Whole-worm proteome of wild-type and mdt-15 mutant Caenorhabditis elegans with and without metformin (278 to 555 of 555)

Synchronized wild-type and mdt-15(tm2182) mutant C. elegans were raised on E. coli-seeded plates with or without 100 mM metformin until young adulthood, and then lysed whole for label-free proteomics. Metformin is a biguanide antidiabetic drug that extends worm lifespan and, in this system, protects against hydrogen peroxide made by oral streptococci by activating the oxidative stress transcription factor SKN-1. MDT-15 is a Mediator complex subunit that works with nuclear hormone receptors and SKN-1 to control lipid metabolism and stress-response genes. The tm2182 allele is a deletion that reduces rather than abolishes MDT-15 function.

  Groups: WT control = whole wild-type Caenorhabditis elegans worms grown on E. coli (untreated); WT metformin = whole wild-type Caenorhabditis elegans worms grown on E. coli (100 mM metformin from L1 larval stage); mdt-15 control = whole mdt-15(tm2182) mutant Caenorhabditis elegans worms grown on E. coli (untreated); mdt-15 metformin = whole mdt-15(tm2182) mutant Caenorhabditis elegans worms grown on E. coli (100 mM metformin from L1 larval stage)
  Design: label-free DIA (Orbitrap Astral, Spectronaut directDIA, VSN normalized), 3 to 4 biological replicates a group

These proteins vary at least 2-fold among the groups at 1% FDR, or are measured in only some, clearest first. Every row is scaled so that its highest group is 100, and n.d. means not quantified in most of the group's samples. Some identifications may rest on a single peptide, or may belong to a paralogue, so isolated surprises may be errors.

| Symbol | Protein | WT control | WT metformin | mdt-15 control | mdt-15 metformin |
| --- | --- | --- | --- | --- | --- |
| acly-1 | Probable ATP-citrate synthase | 64 | 44 | 100 | 97 |
| col-8 | Cuticle collagen 8 | 82 | 37 | 100 | 70 |
| sam-10 | Single-stranded DNA-binding protein homolog sam-10 | 90 | 100 | 38 | 63 |
| top-2 | DNA topoisomerase 2 top-2 | 68 | 100 | 46 | 47 |
| sec-61.a | Translocon Sec61/SecY plug domain-containing protein | 67 | 36 | 86 | 100 |
| ctl-2 | Peroxisomal catalase 1 | 44 | 66 | 53 | 100 |
| let-418 | Protein let-418 | 78 | 100 | 46 | 53 |
| CELE_F28H7.3 | Fungal lipase-like domain-containing protein | 50 | 37 | 79 | 100 |
| mex-5 | Zinc finger protein mex-5 | 94 | 39 | 100 | 80 |
| CELE_F38B6.4 | Trifunctional purine biosynthetic protein adenosine-3 | 61 | 39 | 94 | 100 |
| pmp-5 | ABC transporter domain-containing protein | 100 | 71 | 48 | 46 |
| lin-40 | DIOX_N domain-containing protein | 86 | 100 | 48 | 44 |
| zfp-1 | Zinc finger protein zfp-1 | 80 | 100 | 44 | 46 |
| ubc-23 | UAS domain-containing protein | n.d. | 43 | 100 | 87 |
| CELE_ZK484.7 | Protein-tyrosine phosphatase | 55 | 38 | 70 | 100 |
| spsp-1 | Expressed conserved protein | 75 | 100 | 55 | 28 |
| CELE_ZK228.4 | N-acetyltransferase domain-containing protein | 56 | 48 | 100 | 84 |
| CELE_K08D8.6 | CUB-like domain-containing protein | 50 | 45 | 100 | 85 |
| msp-3 | Major sperm protein 3 | 80 | 100 | 38 | 38 |
| ept-1 | EthanolaminePhosphoTransferase 1 homolog | 48 | 29 | 54 | 100 |
| CELE_H03A11.2 | NLPC_P60 domain-containing protein | 42 | 48 | 100 | 86 |
| CELE_F29B9.8 | Serpentine Receptor, class T | 41 | 44 | 87 | 100 |
| ttr-51 | Transthyretin-like family protein | 39 | 62 | 91 | 100 |
| F49C12.11 | Translation machinery-associated protein 7 homolog | 50 | 40 | 100 | 54 |
| msp-77 | Major sperm protein 77/79 | 66 | 100 | 38 | 35 |
| sup-26 | RRM domain-containing protein | 59 | 100 | 48 | 50 |
| rps-27A | Ubiquitin-like protein 1-ribosomal protein eS31 fusion protein | 39 | 28 | 100 | 41 |
| CELE_F43H9.4 | Glycine N-acyltransferase-like protein | 47 | 36 | 100 | 88 |
| ftn-2 | Ferritin | 64 | 49 | 100 | 99 |
| fmo-2 | Flavin-containing monooxygenase | 25 | 100 | n.d. | n.d. |
| pcyt-2.1 | ethanolamine-phosphate cytidylyltransferase | 54 | 48 | 100 | 78 |
| CELE_D1054.8 | DeHydrogenases, Short chain | 100 | 34 | 71 | 59 |
| har-1 | Hemiasterlin resistant protein 1 | 57 | 30 | 100 | 60 |
| alh-9 | Putative aldehyde dehydrogenase family 7 member A1 homolog | 82 | 42 | 100 | 82 |
| gfat-2 | glutamine--fructose-6-phosphate transaminase (isomerizing) | 69 | 42 | 81 | 100 |
| C01G8.1 | Uncharacterized protein | 90 | 40 | 100 | 85 |
| trxr-2 | Probable glutathione reductase 2 | 41 | 58 | 100 | 76 |
| lys-1 | Lysozyme-like protein 1 | 44 | 41 | 69 | 100 |
| Y73F4A.1 | DOMON domain-containing protein Y73F4A.1 | 73 | 100 | 48 | 40 |
| papl-1 | Purple acid phosphatase | 84 | 100 | 49 | 50 |
| hda-1 | Histone deacetylase 1 | 81 | 100 | 43 | 62 |
| lect-2 | Leukocyte cell-derived chemotaxin-2 homolog | 58 | 100 | 55 | 40 |
| CELE_F14H3.6 | Non-structural maintenance of chromosomes element 4 | 100 | 80 | 34 | 36 |
| CELE_M01H9.3 | Expressed conserved protein | 55 | 100 | 42 | 39 |
| ran-4 | Probable nuclear transport factor 2 | 100 | 74 | 47 | 54 |
| C23H5.8 | Reelin domain-containing protein | 100 | 36 | 77 | 85 |
| rpl-27a | Large ribosomal subunit protein uL15 | 57 | 45 | 100 | 49 |
| C05C10.3 | Probable succinyl-CoA:3-ketoacid coenzyme A transferase, mitochondrial | 100 | 72 | 49 | 54 |
| cpg-2 | Chondroitin proteoglycan-2 | 39 | 32 | 100 | 35 |
| CELE_T24B8.3 | Prothymosin alpha | 68 | 100 | 52 | 37 |
| cey-3 | CSD domain-containing protein | 95 | 41 | 100 | 80 |
| CELE_F35C12.7 | Activin_recp domain-containing protein | 53 | 39 | 100 | 61 |
| CELE_ZK484.3 | Histone H1 | 53 | 100 | 48 | 44 |
| F09B12.3 | Putative phospholipase B-like 2 | 96 | 100 | 48 | 55 |
| CELE_Y59E9AR.1 | Major sperm protein | 68 | 100 | 41 | 38 |
| skr-10 | Skp1-related protein | 100 | 66 | 38 | 36 |
| rpb-6 | Probable DNA-directed RNA polymerases I, II, and III subunit RPABC2 | 100 | 59 | n.d. | 34 |
| gfi-1 | ET module | 100 | 71 | 46 | 35 |
| ttr-15 | Transthyretin-like protein 15 | 50 | 60 | 93 | 100 |
| asns-2 | Asparagine synthetase [glutamine-hydrolyzing] | 52 | 100 | 40 | 49 |
| CELE_T13F3.6 | DUF19 domain-containing protein | 100 | 81 | 68 | 47 |
| CELE_T20B3.1 | Choline/carnitine acyltransferase domain-containing protein | 48 | 100 | 33 | 56 |
| alh-8 | Probable methylmalonate-semialdehyde/malonate-semialdehyde dehydrogenase [acylating], mitochondrial | 100 | 60 | 48 | 59 |
| CELE_T05E12.3 | BTB domain-containing protein | 32 | 53 | 52 | 100 |
| rps-15a | Ribosomal Protein, Small subunit | 100 | 77 | 33 | 53 |
| qdpr-1 | Dihydropteridine reductase | 62 | 48 | 100 | 88 |
| cytb-5.1 | Cytochrome b5 heme-binding domain-containing protein | 100 | 69 | 47 | 54 |
| fau-1 | Ubiquitin-like domain-containing protein | 76 | 29 | 100 | 49 |
| gba-4 | Putative glucosylceramidase 4 | 94 | 100 | 43 | 51 |
| ldp-1 | Lipid droplet localized protein | 87 | 46 | 89 | 100 |
| lgmn-1 | legumain | 45 | 73 | 86 | 100 |
| fat-6 | Delta(9)-fatty-acid desaturase fat-6 | 100 | 45 | n.d. | 90 |
| fard-1 | Fatty acyl-CoA reductase | 46 | 43 | 77 | 100 |
| lpr-5 | LiPocalin-Related protein | 55 | 100 | 49 | 36 |
| msp-78 | Major sperm protein 78 | 79 | 100 | 40 | 41 |
| asp-5 | Peptidase A1 domain-containing protein | 93 | 100 | 45 | 50 |
| skr-5 | Skp1-related protein | n.d. | 40 | 73 | 100 |
| cpn-1 | CPN-1 | 79 | 49 | 100 | 94 |
| lbp-9 | Fatty acid-binding protein homolog 9 | 100 | 83 | 36 | 95 |
| gcsh-1 | Glycine cleavage system H protein | 79 | 42 | 100 | 77 |
| swsn-3 | HMG box domain-containing protein | 92 | 100 | 50 | 42 |
| vha-20 | Vacuolar H ATPase | 100 | 98 | 47 | 72 |
| hmr-1 | Cadherin-related hmr-1 | 72 | 100 | 42 | 50 |
| tbb-4 | Tubulin beta-4 chain | 60 | 100 | 34 | 61 |
| crn-4 | 3'-5' exonuclease crn-4 | 49 | 41 | 100 | 96 |
| CELE_F01F1.15 | DUF3456 domain-containing protein | 60 | 49 | 100 | 83 |
| phf-10 | PHD finger protein 10 | 100 | 93 | 53 | 46 |
| grsp-3 | Glycine Rich Secreted Protein | 100 | 91 | n.d. | 37 |
| swsn-4 | SWI/SNF chromatin remodeling complex core catalytic subunit swsn-4 | 84 | 100 | 47 | 52 |
| col-93 | Nematode cuticle collagen N-terminal domain-containing protein | 100 | 43 | 42 | 29 |
| nova-1 | K Homology domain-containing protein | 83 | 100 | 46 | 62 |
| ndua-13 | NADH dehydrogenase [ubiquinone] 1 alpha subcomplex subunit 13 | 100 | 97 | 37 | 75 |
| skr-7 | Skp1-related protein | 100 | 64 | 45 | 40 |
| ule-3 | Uterine Lumin Expressed/locailized | 45 | 61 | 100 | 88 |
| CELE_F54C9.3 | Ovule protein | 51 | 41 | 97 | 100 |
| tmem-120 | Transmembrane protein 120 homolog | 52 | 45 | 79 | 100 |
| cbl-1 | cystathionine gamma-lyase | 56 | 46 | 100 | 93 |
| ptr-8 | SSD domain-containing protein | 66 | 46 | 100 | 53 |
| K12H4.5 | Uncharacterized protein K12H4.5 | 96 | 100 | 46 | 68 |
| kynu-1 | Kynureninase | 55 | 41 | 100 | 89 |
| C50F4.16 | Nudix hydrolase domain-containing protein | 56 | 50 | 90 | 100 |
| CELE_F42F12.4 | Acireductone dioxygenase | 72 | 49 | 100 | 82 |
| hpo-19 | NADH-cytochrome b5 reductase | 66 | 48 | 94 | 100 |
| msd-2 | MSP domain-containing protein | 81 | 100 | 53 | 33 |
| coel-1 | Tubulin-specific chaperone cofactor E-like protein | 57 | 100 | 41 | 55 |
| pah-1 | Phenylalanine-4-hydroxylase | 65 | 46 | 100 | 100 |
| CELE_E02D9.1 | K Homology domain-containing protein | 92 | 100 | 49 | 62 |
| CELE_Y45G5AM.3 | FBA_2 domain-containing protein | n.d. | 41 | 100 | 78 |
| dct-18 | DAF-16/FOXO Controlled, germline Tumor affecting | 66 | 48 | 89 | 100 |
| C01H6.4 | Flavin-containing monooxygenase | 45 | 43 | 62 | 100 |
| CELE_F40F11.3 | Trigger_C domain-containing protein | 100 | 60 | 41 | 43 |
| mex-1 | C3H1-type domain-containing protein | 100 | 41 | 67 | 81 |
| lipl-5 | Lipase lipl-5 | 40 | 42 | 81 | 100 |
| ttr-37 | Transthyretin-like family protein | 99 | 100 | 48 | 61 |
| CELE_F43C11.7 | RING-type domain-containing protein | 46 | 48 | 100 | 79 |
| CELE_F09F7.5 | CRIB domain-containing protein | 54 | 49 | 100 | 68 |
| K05C4.2 | Protein jagunal homolog | 66 | 35 | 100 | 65 |
| fip-5 | Fungus-Induced Protein | 70 | 46 | 100 | 96 |
| ttr-36 | Transthyretin-like family protein | 79 | 74 | 34 | 100 |
| CELE_T09B4.5 | Uncharacterized protein | 59 | 100 | 51 | 47 |
| manf-1 | Mesencephalic astrocyte-derived neurotrophic factor homolog | 77 | 47 | 100 | 90 |
| let-805 | Fibronectin type-III domain-containing protein | 84 | 100 | 47 | 50 |
| cat-4 | GTP cyclohydrolase 1 | 100 | 37 | 70 | 52 |
| fat-7 | Delta(9)-fatty-acid desaturase fat-7 | 100 | 36 | 56 | 53 |
| cpg-1 | Chondroitin proteoglycan 1 | 100 | 48 | 94 | 92 |
| snu-23 | Putative zinc finger matrin-type protein snu-23 | 100 | 92 | 46 | 66 |
| vit-1 | Vitellogenin-1 | 100 | 34 | 46 | 34 |
| K12H4.7 | Putative serine protease K12H4.7 | 83 | 100 | 45 | 64 |
| spig-15 | Acyl carrier protein | 95 | 58 | 37 | 100 |
| ttr-44 | Transthyretin-like family protein | 36 | 48 | 100 | 46 |
| ppm-2 | Probable protein phosphatase 2C T23F11.1 | 50 | 68 | 100 | 100 |
| Y57A10A.29 | Succinate dehydrogenase assembly factor 2, mitochondrial | 87 | 74 | 45 | 100 |
| ppk-3 | 1-phosphatidylinositol-3-phosphate 5-kinase | 55 | 43 | 100 | 55 |
| pfas-1 | Probable phosphoribosylformylglycinamidine synthase | 56 | 49 | 87 | 100 |
| htz-1 | Histone H2A.V | 90 | 100 | 43 | 50 |
| faah-3 | Amidase domain-containing protein | 58 | 44 | 88 | 100 |
| ttr-30 | TransThyretin-Related family domain | 47 | 75 | 100 | 76 |
| rps-29 | Small ribosomal subunit protein uS14 | 71 | 41 | 100 | 80 |
| hsp-3 | Heat shock 70 kDa protein C | 67 | 48 | 100 | 87 |
| psmd-9 | Probable 26S proteasome non-ATPase regulatory subunit 9 | 71 | 46 | 100 | 44 |
| CELE_T22B3.3 | Major sperm protein | 68 | 100 | 51 | 42 |
| lpr-4 | LiPocalin-Related protein | 51 | 100 | 37 | n.d. |
| tbb-6 | Tubulin beta chain | n.d. | 41 | 100 | 84 |
| unc-52 | Basement membrane proteoglycan | 100 | 98 | 51 | 46 |
| CELE_K11H12.7 | Protein sleepless | n.d. | 40 | 100 | 53 |
| nspf-2 | Nematode Specific Peptide family, group F | n.d. | 32 | 87 | 100 |
| rps-12 | Small ribosomal subunit protein eS12 | 41 | 37 | 100 | 44 |
| CELE_D1054.10 | DUF1525 domain-containing protein | 50 | 67 | 100 | 83 |
| CELE_F42A10.7 | MD-2-related lipid-recognition domain-containing protein | 53 | 65 | 100 | 44 |
| CELE_E01G4.6 | CPG4 domain-containing protein | 99 | 100 | 79 | 47 |
| set-26 | Histone-lysine N-methyltransferase set-26 | 81 | 100 | 58 | 49 |
| pgl-3 | Guanyl-specific ribonuclease pgl-3 | 100 | 45 | 89 | 95 |
| inx-3 | Innexin-3 | 100 | 94 | 45 | 64 |
| CELE_K11D12.7 | BPTI/Kunitz inhibitor domain-containing protein | 69 | 44 | 100 | 57 |
| ads-1 | Alkyldihydroxyacetonephosphate synthase | 45 | 54 | 66 | 100 |
| nduc-2 | NADH dehydrogenase [ubiquinone] 1 subunit C2 | 100 | 83 | 40 | 59 |
| cav-1 | Caveolin-1 | 78 | 100 | 54 | 41 |
| XG314 | DM13 domain-containing protein | 86 | 100 | 55 | 46 |
| mrps-18a | 28S ribosomal protein S18a, mitochondrial | 94 | 100 | 47 | 73 |
| R05D3.9/R05D3.10 | Uncharacterized protein R05D3.9 | 60 | 49 | 71 | 100 |
| skr-13 | Skp1-related protein | 100 | 78 | 94 | 37 |
| folt-2 | Folate-like transporter 2 | 100 | 50 | 48 | 53 |
| C47G2.3 | Mitochondrial import inner membrane translocase subunit tim-22 | 75 | 72 | 47 | 100 |
| nas-20 | Zinc metalloproteinase nas-20 | 35 | 50 | 100 | 51 |
| col-106 | Nematode cuticle collagen N-terminal domain-containing protein | 100 | 43 | 93 | 91 |
| dhs-23 | DeHydrogenases, Short chain | 63 | 100 | 39 | n.d. |
| ule-4 | UPF0375 protein ule-4 | 40 | 38 | 100 | 41 |
| CELE_K01H12.4 | Breast cancer type 2 susceptibility protein homolog | 68 | 100 | n.d. | 36 |
| CELE_F15B10.3 | BTB domain-containing protein | 87 | 100 | 48 | 41 |
| pck-1 | phosphoenolpyruvate carboxykinase (GTP) | 82 | 100 | 47 | 60 |
| ule-1 | Chitin-binding type-2 domain-containing protein | 41 | 42 | 100 | 55 |
| lgc-34 | Neurotransmitter-gated ion-channel ligand-binding domain-containing protein | 72 | 100 | n.d. | 43 |
| CELE_Y47G6A.15 | DUF148 domain-containing protein | 47 | 49 | 100 | 96 |
| ZK512.8 | Uncharacterized protein ZK512.8 | 86 | 100 | 45 | 50 |
| tatn-1 | Tyrosine aminotransferase | 69 | 41 | 100 | 86 |
| tost-1 | Protein tost-1 | 100 | 48 | 48 | 51 |
| kin-10 | Casein kinase II subunit beta | 69 | 58 | 100 | 50 |
| hxk-1 | Phosphotransferase | 48 | 46 | 100 | 94 |
| hil-3 | Histone H1.3 | 60 | 100 | 58 | 42 |
| col-122 | Nematode cuticle collagen N-terminal domain-containing protein | 92 | 40 | 63 | 100 |
| ugt-23 | UDP-glucuronosyltransferase | 68 | 46 | 69 | 100 |
| fce-1 | CAAX prenyl protease 1 homolog | 52 | 40 | 42 | 100 |
| CELE_F55H12.4 | DB domain-containing protein | 55 | 49 | 100 | 73 |
| C35A5.11 | DUF281 domain-containing protein | n.d. | 100 | 46 | n.d. |
| CELE_ZK84.1 | Flocculation protein FLO11 | 100 | 83 | 40 | 70 |
| CELE_Y105C5B.5 | DUF4440 domain-containing protein | 100 | 72 | 47 | 77 |
| CELE_F13G3.10 | Nascent polypeptide-associated complex subunit alpha-like UBA domain-containing protein | 100 | 68 | 46 | 71 |
| fat-4 | Delta(5) fatty acid desaturase fat-4 | 44 | n.d. | 60 | 100 |
| col-184 | Nematode cuticle collagen N-terminal domain-containing protein | 100 | 35 | 63 | 70 |
| vem-1 | Protein vem-1 | 54 | 41 | 100 | 51 |
| ceh-38 | Homeobox protein ceh-38 | 81 | 100 | 65 | 50 |
| rbm-3.2 | RRM domain-containing protein | 100 | 79 | 47 | 86 |
| ssq-1 | Sperm-Specific family, class Q | 82 | 100 | 44 | 42 |
| hmg-1.1 | HMG box domain-containing protein | 92 | 100 | 63 | 46 |
| wrt-10 | WaRThog (Hedgehog-like family) | 75 | 100 | 43 | n.d. |
| klo-2 | Glycoside hydrolase family 1 protein | 50 | 64 | 91 | 100 |
| mec-8 | Mec-8 protein | 79 | 100 | 49 | 49 |
| asp-13 | Peptidase A1 domain-containing protein | 100 | 98 | 49 | 53 |
| fmo-1 | Flavin-containing monooxygenase | 51 | n.d. | 43 | 100 |
| hil-2 | Histone H1.2 | 70 | 100 | 62 | 42 |
| ZK512.7 | Uncharacterized protein ZK512.7 | 100 | 63 | 55 | 49 |
| skr-3 | Skp1-related protein | 48 | 52 | 62 | 100 |
| smo-1 | Small ubiquitin-related modifier | 100 | 69 | 57 | 41 |
| aman-3 | Alpha-mannosidase | n.d. | 48 | n.d. | 100 |
| mcu-1 | Calcium uniporter protein, mitochondrial | 50 | 86 | 45 | 100 |
| CELE_F55B11.2 | DUF19 domain-containing protein | 49 | 100 | 48 | 54 |
| nuo-3 | NADH dehydrogenase [ubiquinone] 1 alpha subcomplex subunit 6 | 100 | 75 | 43 | 59 |
| CELE_K11D12.13 | BPTI/Kunitz inhibitor domain-containing protein | 97 | 100 | 45 | 76 |
| otub-3 | OTU domain-containing protein | 69 | 49 | 100 | 54 |
| skr-14 | Skp1-related protein | 100 | 74 | 45 | 45 |
| CELE_Y38E10A.17 | DUF3945 domain-containing protein | 84 | 100 | 54 | 47 |
| CELE_Y47H9C.1 | CUB_2 domain-containing protein | n.d. | 47 | 61 | 100 |
| bmy-1 | Boca/MESD chaperone for YWTD beta-propeller-EGF | 57 | 44 | 100 | 64 |
| hprt-1 | Hypoxanthine phosphoribosyltransferase | 65 | 49 | 93 | 100 |
| pms-2 | Mismatch repair endonuclease PMS2 | 69 | 43 | 100 | 49 |
| fkb-7 | peptidylprolyl isomerase | 77 | 100 | 49 | n.d. |
| lin-38 | C2H2-type domain-containing protein | 73 | 100 | 71 | 47 |
| C15B12.4 | Autotransporter domain-containing protein | 50 | 57 | 100 | 86 |
| gba-1 | Putative glucosylceramidase 1 | 49 | 100 | 57 | 71 |
| mboa-6 | Lysophospholipid acyltransferase 5 | 77 | 47 | 74 | 100 |
| smz-2 | PDZ domain-containing protein | 83 | 100 | 58 | 47 |
| ostd-1 | Dolichyl-diphosphooligosaccharide--protein glycosyltransferase subunit 2 | 55 | 44 | 54 | 100 |
| acs-2 | AMP-binding domain-containing protein | 45 | 100 | n.d. | n.d. |
| rmd-3 | Regulator of microtubule dynamics protein 1 | 61 | 100 | 50 | 46 |
| icd-1 | Transcription factor BTF3 homolog | 100 | 67 | 48 | 64 |
| CELE_T22H9.1 | rRNA biogenesis protein RRP36 | 92 | 84 | 44 | 100 |
| acl-7 | Dihydroxyacetone phosphate acyltransferase | 48 | 62 | 80 | 100 |
| sto-2 | Stomatin-2 | 75 | 100 | 47 | 64 |
| sfxn-5 | Sideroflexin-5 | 47 | 59 | 56 | 100 |
| CELE_Y47A7.2 | Venom polypeptide | 65 | 65 | 100 | 48 |
| glt-1 | Excitatory amino acid transporter | 46 | 56 | 45 | 100 |
| best-14 | Bestrophin homolog 14 | 46 | 75 | 65 | 100 |
| cdk-12 | Cyclin-dependent kinase 12 | 100 | 84 | 50 | 67 |
| CELE_Y54G11A.2 | Coiled-coil domain-containing protein 25 | 73 | 51 | 100 | 49 |
| smn-1 | Survival motor neuron protein | 100 | 87 | 50 | 80 |
| ssp-35 | MSP domain-containing protein | 100 | 100 | 69 | 45 |
| ftn-1 | Ferritin | 64 | 100 | n.d. | 42 |
| ndub-5 | NADH dehydrogenase [ubiquinone] 1 beta subcomplex subunit 5, mitochondrial | 76 | 92 | 48 | 100 |
| CELE_T23B3.2 | Plasma membrane proteolipid 3 | 45 | 100 | 72 | 84 |
| algn-5 | dolichyl-phosphate beta-glucosyltransferase | 72 | 49 | 86 | 100 |
| mex-6 | Zinc finger protein mex-6 | 81 | 44 | 100 | 76 |
| rpl-35A | Large ribosomal subunit protein eL33 | 100 | 42 | 74 | 68 |
| R09H10.3 | Probable 5-hydroxyisourate hydrolase R09H10.3 | 100 | 96 | 44 | 82 |
| C50F4.1 | CHK kinase-like domain-containing protein | 66 | 100 | 44 | 89 |
| trap-3 | Translocon-associated protein subunit gamma | 76 | 50 | 97 | 100 |
| CELE_F54D5.3 | NIM-2 protein | 73 | 100 | 44 | 65 |
| pat-10 | EF-hand domain-containing protein | 100 | 99 | 42 | 82 |
| chaf-1 | CAF1-p150_C2 domain-containing protein | 100 | 65 | 48 | 61 |
| eef-1B.1 | Probable elongation factor 1-beta/1-delta 1 | 100 | 47 | 65 | 67 |
| ttr-48 | Transthyretin-like family protein | 83 | 100 | 46 | 94 |
| nep-2 | Neprilysin-2 | 75 | 50 | 100 | 49 |
| CELE_CTEL55X.1 | Androgen-induced gene 1 protein | 56 | 77 | 47 | 100 |
| nasp-2 | Tetratricopeptide SHNi-TPR domain-containing protein | 100 | 47 | 80 | 66 |
| rpl-37.1 | Ribosomal protein L37 | 100 | 50 | 93 | 68 |
| CELE_R151.1 | Protein kinase domain-containing protein | 68 | 51 | 100 | 48 |
| laat-1 | Lysosomal amino acid transporter 1 | 53 | 49 | 100 | 47 |
| tbca-1 | Tubulin-specific chaperone A | 100 | 58 | 83 | 49 |
| eas-1 | Probable Golgi transport protein 1 | 71 | 61 | 48 | 100 |
| cpg-8 | Chondroitin proteoglycan 8 | 88 | 100 | 48 | n.d. |
| CELE_F17B5.8 | Fuz_longin_1 domain-containing protein | 50 | 73 | 75 | 100 |
| puf-11 | PUM-HD domain-containing protein | 67 | 49 | 100 | 69 |
| CELE_K12H6.4 | Cystatin domain-containing protein | n.d. | n.d. | 48 | 100 |
| C45B2.6 | phospholipase A2 | 58 | 49 | 61 | 100 |
| pes-2.1 | F-box domain-containing protein | 100 | 83 | 50 | n.d. |
| rmd-1 | Regulator of microtubule dynamics protein 1 | 84 | 49 | 53 | 100 |
| CELE_Y39B6A.1 | Histidine-rich glycoprotein-like | 100 | 91 | 50 | 92 |
| cyp-33c8 | CYtochrome P450 family | 58 | n.d. | 100 | 96 |
| col-95 | Nematode cuticle collagen N-terminal domain-containing protein | 40 | n.d. | 100 | 70 |
| cpg-24 | Chondroitin sulfate proteoglycan 4 | 61 | 100 | n.d. | 95 |
| tyr-2 | ShKT domain-containing protein | 51 | 100 | n.d. | n.d. |
| dhs-26 | DeHydrogenases, Short chain | n.d. | n.d. | 100 | 60 |
| B0507.8 | Protein containing ALS2cr12 (ALS2CR12) signature | n.d. | n.d. | 100 | 61 |
| CELE_K08B12.1 | Fungal lipase-like domain-containing protein | 72 | 100 | n.d. | n.d. |
| CELE_K12H6.9 | Secreted protein | n.d. | n.d. | 73 | 100 |
| spl-2 | Sphingosine Phosphate Lyase | n.d. | n.d. | 77 | 100 |
| C18H7.11 | CUB_2 domain-containing protein | n.d. | n.d. | 100 | 83 |
| CELE_T25G3.1 | DUF4604 domain-containing protein | 100 | n.d. | n.d. | n.d. |
| CELE_F15B9.8 | Beta/gamma crystallin 'Greek key' domain-containing protein | n.d. | 100 | n.d. | n.d. |